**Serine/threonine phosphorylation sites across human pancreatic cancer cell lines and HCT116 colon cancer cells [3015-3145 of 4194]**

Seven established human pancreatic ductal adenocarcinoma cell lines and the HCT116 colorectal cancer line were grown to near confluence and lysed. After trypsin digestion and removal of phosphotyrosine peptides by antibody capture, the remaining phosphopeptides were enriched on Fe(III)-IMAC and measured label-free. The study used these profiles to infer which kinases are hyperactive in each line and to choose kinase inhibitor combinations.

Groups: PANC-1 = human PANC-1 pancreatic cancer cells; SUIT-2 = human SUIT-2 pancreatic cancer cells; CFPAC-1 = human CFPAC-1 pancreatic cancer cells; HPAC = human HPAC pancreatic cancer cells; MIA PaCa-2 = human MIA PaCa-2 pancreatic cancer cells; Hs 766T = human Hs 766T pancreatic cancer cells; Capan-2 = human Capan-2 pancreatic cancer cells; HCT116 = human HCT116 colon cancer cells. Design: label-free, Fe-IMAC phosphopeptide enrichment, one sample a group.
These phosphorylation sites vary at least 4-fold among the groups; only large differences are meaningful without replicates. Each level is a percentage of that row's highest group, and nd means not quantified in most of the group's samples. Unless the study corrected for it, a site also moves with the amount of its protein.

gene_name	residue	accession	name	PANC-1	SUIT-2	CFPAC-1	HPAC	MIA PaCa-2	Hs 766T	Capan-2	HCT116
CDC42BPB	S1686	Q9Y5S2	Serine/threonine-protein kinase MRCK beta	nd	nd	4	100	80	72	76	nd
KPNA2	S62	P52292	Importin subunit alpha-1	41	54	31	12	66	55	40	100
LEO1	S607 and/or S608 and/or S610	Q8WVC0	RNA polymerase-associated protein LEO1	nd	nd	22	nd	20	24	nd	100
CLN6	S31	Q9NWW5	Ceroid-lipofuscinosis neuronal protein 6	11	19	100	54	45	nd	nd	11
BCAR3	T130	O75815	Breast cancer anti-estrogen resistance protein 3	9	35	28	9	17	100	15	5
KIAA1671	S774	Q9BY89	Uncharacterized protein KIAA1671	nd	nd	15	nd	nd	100	nd	nd
CCP110	S400	O43303	Centriolar coiled-coil protein of 110 kDa	100	55	45	20	70	63	32	40
GEM/RRAD/REM2	S289	P55040	GTP-binding protein GEM	27	16	100	38	19	30	40	nd
AFAP1	S282 and/or S283	Q8N556	Actin filament-associated protein 1	59	nd	7	23	100	nd	nd	12
WASHC2A/WASHC2C	S284	Q641Q2	WASH complex subunit 2A	16	40	48	50	30	100	33	27
WRAP53	S114	Q9BUR4	Telomerase Cajal body protein 1	48	47	21	36	72	34	32	100
STK10	S20	O94804	Serine/threonine-protein kinase 10	9	19	13	4	25	100	32	11
EPS8	S685	Q12929	Epidermal growth factor receptor kinase substrate 8	34	27	42	100	16	nd	46	12
DDX21	S13	Q9NR30	Nucleolar RNA helicase 2	27	24	nd	nd	39	32	10	100
INPP5F	S1069	Q9Y2H2	Phosphatidylinositide phosphatase SAC2	91	52	100	27	15	60	nd	nd
ANKRD17	S2044	O75179	Ankyrin repeat domain-containing protein 17	17	31	18	81	100	31	28	31
MAP3K6	S984	O95382	Mitogen-activated protein kinase kinase kinase 6	23	39	58	100	nd	38	nd	nd
PPP1R13L	S292	Q8WUF5	RelA-associated inhibitor	nd	11	13	17	13	30	100	nd
CGNL1	S283	Q0VF96	Cingulin-like protein 1	nd	nd	100	nd	13	24	nd	nd
LRCH1	S532 and/or S536	Q9Y2L9	Leucine-rich repeat and calponin homology domain-containing protein 1	18	54	39	30	57	100	56	35
CDYL	S201	Q9Y232	Chromodomain Y-like protein	29	50	20	29	100	40	39	53
RHPN2/RHPN2P1	S642	Q8IUC4	Rhophilin-2	100	13	31	18	nd	nd	1	nd
TBC1D15	S70	Q8TC07	TBC1 domain family member 15	nd	nd	nd	21	100	16	nd	31
KLC4	S460	Q9NSK0	Kinesin light chain 4	74	44	100	30	25	28	49	40
ABL2	S631	P42684	Tyrosine-protein kinase ABL2	100	42	54	50	49	nd	15	38
CDK13	T494	Q14004	Cyclin-dependent kinase 13	85	67	17	nd	nd	93	100	81
CXADR	S323	P78310	Coxsackievirus and adenovirus receptor	17	nd	100	nd	nd	nd	nd	nd
NHS	S739	Q6T4R5	Actin remodeling regulator NHS	nd	45	100	6	17	24	6	nd
HMGN1	S7	P05114	Non-histone chromosomal protein HMG-14	53	44	100	35	25	14	23	54
ARHGAP1	S47	Q07960	Rho GTPase-activating protein 1	25	19	100	18	33	nd	nd	nd
LRBA	S1767	P50851	Lipopolysaccharide-responsive and beige-like anchor protein	28	53	84	100	14	7	77	24
CHD2	T240 and/or S242	O14647	Chromodomain-helicase-DNA-binding protein 2	nd	13	100	54	27	nd	41	18
OSBP2	T282 and/or S284	Q969R2	Oxysterol-binding protein 2	nd	24	28	21	nd	nd	28	100
SPICE1	T235	Q8N0Z3	Spindle and centriole-associated protein 1	5	56	nd	nd	100	27	nd	nd
YBX3	S201 and/or S204	P16989	Y-box-binding protein 3	11	32	nd	53	58	83	nd	100
MDC1	S329	Q14676	Mediator of DNA damage checkpoint protein 1	100	41	28	20	72	24	8	43
OSBPL3	S410	Q9H4L5	Oxysterol-binding protein-related protein 3	20	38	85	79	100	40	61	20
TJP2	S432	Q9UDY2	Tight junction protein 2	nd	nd	100	19	nd	25	nd	39
PIMREG	S131	Q9BSJ6	Protein PIMREG	43	71	19	23	40	100	25	38
CEP170/PLIN5	S1160 and/or S1165	Q5SW79	Centrosomal protein of 170 kDa	55	38	77	21	20	100	28	24
PITPNM3	S928	Q9BZ71	Membrane-associated phosphatidylinositol transfer protein 3	nd	nd	18	22	22	100	29	nd
MAP4K4	S900	O95819	Mitogen-activated protein kinase kinase kinase kinase 4	14	nd	39	41	100	53	24	nd
SHROOM2	S764	Q13796	Protein Shroom2	nd	nd	100	nd	nd	nd	12	nd
MAP3K5	S1029 and/or S1033	Q99683	Mitogen-activated protein kinase kinase kinase 5	9	50	70	100	nd	nd	3	nd
ALS2	S1464	Q96Q42	Alsin	85	40	59	100	15	14	26	nd
RIN1	S337	Q13671	Ras and Rab interactor 1	22	55	19	29	27	100	12	30
DCBLD2	S727	Q96PD2	Discoidin, CUB and LCCL domain-containing protein 2	nd	nd	100	nd	8	nd	35	nd
SHTN1	S494	A0MZ66	Shootin-1	100	nd	nd	23	nd	nd	46	nd
LAT2	S44	Q9GZY6	Linker for activation of T-cells family member 2	18	19	13	nd	nd	nd	100	nd
CEP170B	S829	Q9Y4F5	Centrosomal protein of 170 kDa protein B	nd	37	69	100	14	nd	nd	nd
TSC2	S1411	P49815	Tuberin	67	49	42	100	57	30	43	3
TANC1	S207	Q9C0D5	Protein TANC1	nd	60	27	82	62	100	35	16
REEP4	S152	Q9H6H4	Receptor expression-enhancing protein 4	15	61	75	61	92	90	100	76
GIGYF1	S756	O75420	GRB10-interacting GYF protein 1	53	72	24	100	37	48	44	14
GTF3C2	S901	Q8WUA4	General transcription factor 3C polypeptide 2	nd	nd	nd	nd	nd	14	21	100
HJURP	S140	Q8NCD3	Holliday junction recognition protein	83	100	20	27	97	nd	nd	61
LARP7	S337	Q4G0J3	La-related protein 7	nd	nd	14	71	59	67	100	69
DOCK5	S1789	Q9H7D0	Dedicator of cytokinesis protein 5	21	15	98	99	9	100	41	32
DOCK5	T1794	Q9H7D0	Dedicator of cytokinesis protein 5	21	14	98	99	9	100	21	nd
CDCA2	S936	Q69YH5	Cell division cycle-associated protein 2	nd	48	nd	nd	52	100	23	nd
CGN	S294	Q9P2M7	Cingulin	nd	nd	41	21	nd	nd	100	nd
MAST2	S74	Q6P0Q8	Microtubule-associated serine/threonine-protein kinase 2	24	100	nd	nd	32	45	17	40
FRMD8	S439	Q9BZ67	FERM domain-containing protein 8	59	38	21	47	26	100	14	23
MBD1	S311	Q9UIS9	Methyl-CpG-binding domain protein 1	35	25	18	nd	20	45	26	100
TXNRD3	S42	Q86VQ6	Thioredoxin reductase 3	28	11	15	15	20	100	15	15
TELO2	S836	Q9Y4R8	Telomere length regulation protein TEL2 homolog	23	54	29	26	45	100	45	78
TUBA1B/TUBA1A/TUBA3D/…	S48	P68363	Tubulin alpha-1B chain	22	88	100	31	39	64	41	33
SLC43A2	S297	Q8N370	Large neutral amino acids transporter small subunit 4	33	6	nd	15	6	13	19	100
ATG16L1	S287	Q676U5	Autophagy-related protein 16-1	nd	nd	nd	19	nd	12	21	100
CENPF	S2998	P49454	Centromere protein F	51	25	16	nd	100	nd	67	34
PLEKHG5	S878	O94827	Pleckstrin homology domain-containing family G member 5	12	nd	nd	nd	nd	100	nd	14
AHNAK2	S5175	Q8IVF2	Protein AHNAK2	100	31	nd	10	42	nd	nd	nd
PLEKHA5	S855	Q9HAU0	Pleckstrin homology domain-containing family A member 5	17	51	29	100	19	nd	32	28
YAP1	S105	P46937	Transcriptional coactivator YAP1	nd	nd	86	100	20	11	20	93
NF2	S518	P35240	Merlin	100	83	39	27	4	20	13	32
ATAT1	S276	Q5SQI0	Alpha-tubulin N-acetyltransferase 1	60	46	100	21	16	nd	nd	nd
GINS2	S182	Q9Y248	DNA replication complex GINS protein PSF2	16	46	30	15	33	52	100	nd
SPTBN1	S2316	Q01082	Spectrin beta chain, non-erythrocytic 1	nd	82	100	nd	nd	8	nd	12
CD274	S283	Q9NZQ7	Programmed cell death 1 ligand 1	nd	nd	26	55	100	nd	15	8
MYC/MYCN	T73 and/or S77	P01106	Myc proto-oncogene protein	11	30	8	38	65	25	17	100
REPS1	S162	Q96D71	RalBP1-associated Eps domain-containing protein 1	67	76	18	82	62	64	100	58
REPS1	S174	Q96D71	RalBP1-associated Eps domain-containing protein 1	67	76	18	82	62	nd	100	nd
ARHGEF5	S11	Q12774	Rho guanine nucleotide exchange factor 5	35	9	100	31	15	5	36	12
MTA1	T564	Q13330	Metastasis-associated protein MTA1	28	78	16	10	100	80	51	68
ALG3	S13	Q92685	Dol-P-Man:Man(5)GlcNAc(2)-PP-Dol alpha-1,3-mannosyltransferase	24	31	nd	30	100	50	35	27
HTT	S432	P42858	Huntingtin	37	62	100	70	16	29	48	5
CCDC85C	S246	A6NKD9	Coiled-coil domain-containing protein 85C	26	21	49	40	100	nd	nd	nd
CDH6	S786	P55285	Cadherin-6	nd	nd	100	5	nd	98	nd	nd
L3MBTL3	S608	Q96JM7	Lethal(3)malignant brain tumor-like protein 3	nd	nd	nd	nd	23	nd	nd	100
FLNA	S1734	P21333	Filamin-A	nd	67	100	nd	8	60	nd	nd
PPP1R18	S195	Q6NYC8	Phostensin	58	96	65	24	29	100	11	21
ERRFI1	S334	Q9UJM3	ERBB receptor feedback inhibitor 1	100	nd	nd	28	nd	nd	25	nd
SCEL	S289	O95171	Sciellin	nd	nd	14	100	3	nd	24	nd
BCL7C	S114	Q8WUZ0	B-cell CLL/lymphoma 7 protein family member C	nd	30	46	nd	24	34	39	100
SHROOM1	S133	Q2M3G4	Protein Shroom1	nd	100	47	43	13	nd	26	18
HNRNPD	S190	Q14103	Heterogeneous nuclear ribonucleoprotein D0	21	nd	100	50	59	18	48	36
BCL6	S404	P41182	B-cell lymphoma 6 protein	nd	nd	100	69	nd	nd	32	9
AMMECR1	S16	Q9Y4X0	Nuclear protein AMMECR1	32	49	22	17	38	70	45	100
TAB2	S524	Q9NYJ8	TGF-beta-activated kinase 1 and MAP3K7-binding protein 2	nd	nd	nd	nd	100	nd	18	14
ANLN	S658	Q9NQW6	Anillin	nd	nd	nd	nd	100	nd	nd	24
TMEM51	T234	Q9NW97	Transmembrane protein 51	39	42	100	59	7	nd	42	16
RRAGC	S15	Q9HB90	Ras-related GTP-binding protein C	100	16	17	76	21	76	28	19
KRT19	S395	P08727	Keratin, type I cytoskeletal 19	16	nd	100	34	nd	nd	24	18
WDR62	S33	O43379	WD repeat-containing protein 62	100	31	45	54	23	41	21	38
NRBP2	S22	Q9NSY0	Nuclear receptor-binding protein 2	100	82	35	89	51	94	51	14
SHROOM2	S312	Q13796	Protein Shroom2	nd	5	100	nd	nd	nd	17	nd
UBE2O	S401	Q9C0C9	(E3-independent) E2 ubiquitin-conjugating enzyme	49	19	21	22	22	19	37	100
ANKHD1	S1670	Q8IWZ3	Ankyrin repeat and KH domain-containing protein 1	39	56	19	9	47	100	33	27
THOP1	S16	P52888	Thimet oligopeptidase	71	95	19	100	76	45	56	74
IGF2R	T2362	P11717	Cation-independent mannose-6-phosphate receptor	100	22	nd	nd	31	5	nd	nd
ARHGAP5	S968	Q13017	Rho GTPase-activating protein 5	20	32	100	27	15	32	16	nd
NIBAN1	S622	Q9BZQ8	Protein Niban 1	nd	100	nd	98	28	43	11	nd
PHF14	S208	O94880	PHD finger protein 14	96	58	47	100	54	17	20	nd
NAP1L4	S5	Q99733	Nucleosome assembly protein 1-like 4	54	40	13	11	64	100	76	30
EPB41L1	S378	Q9H4G0	Band 4.1-like protein 1	nd	13	100	57	nd	37	30	9
CLDN12	S231	P56749	Claudin-12	100	18	72	nd	50	nd	nd	nd
MADD	S813	Q8WXG6	MAP kinase-activating death domain protein	35	20	76	33	30	100	21	nd
BAIAP2	S325	Q9UQB8	BAR/IMD domain-containing adapter protein 2	100	29	66	15	27	nd	13	36
DENND4C	S1325	Q5VZ89	DENN domain-containing protein 4C	15	45	69	100	39	36	75	47
CEP170B	S1199	Q9Y4F5	Centrosomal protein of 170 kDa protein B	9	15	100	43	12	18	21	69
VRK3	S59	Q8IV63	Serine/threonine-protein kinase VRK3	11	37	22	nd	86	31	88	100
PSD4	S134 and/or S143	Q8NDX1	PH and SEC7 domain-containing protein 4	nd	nd	100	nd	19	nd	90	12
FASN	S2236	P49327	Fatty acid synthase	100	23	nd	nd	nd	nd	10	99
PROSER2	T214	Q86WR7	Proline and serine-rich protein 2	nd	15	100	32	40	nd	nd	17
CDC42EP3	S89	Q9UKI2	Cdc42 effector protein 3	nd	100	nd	nd	45	nd	12	52
CEP170	S1167	Q5SW79	Centrosomal protein of 170 kDa	100	49	44	22	33	98	32	14
NFX1	S150	Q12986	Transcriptional repressor NF-X1	nd	46	24	19	nd	100	19	39
UMPS	S214	P11172	Uridine 5'-monophosphate synthase	52	14	59	35	67	84	54	100
RIF1	S782	Q5UIP0	Telomere-associated protein RIF1	40	87	12	nd	69	52	26	100
PRRC2C	S2013	Q9Y520	Protein PRRC2C	43	83	25	36	41	67	27	100
PROSER2	S43	Q86WR7	Proline and serine-rich protein 2	nd	8	100	34	25	8	52	12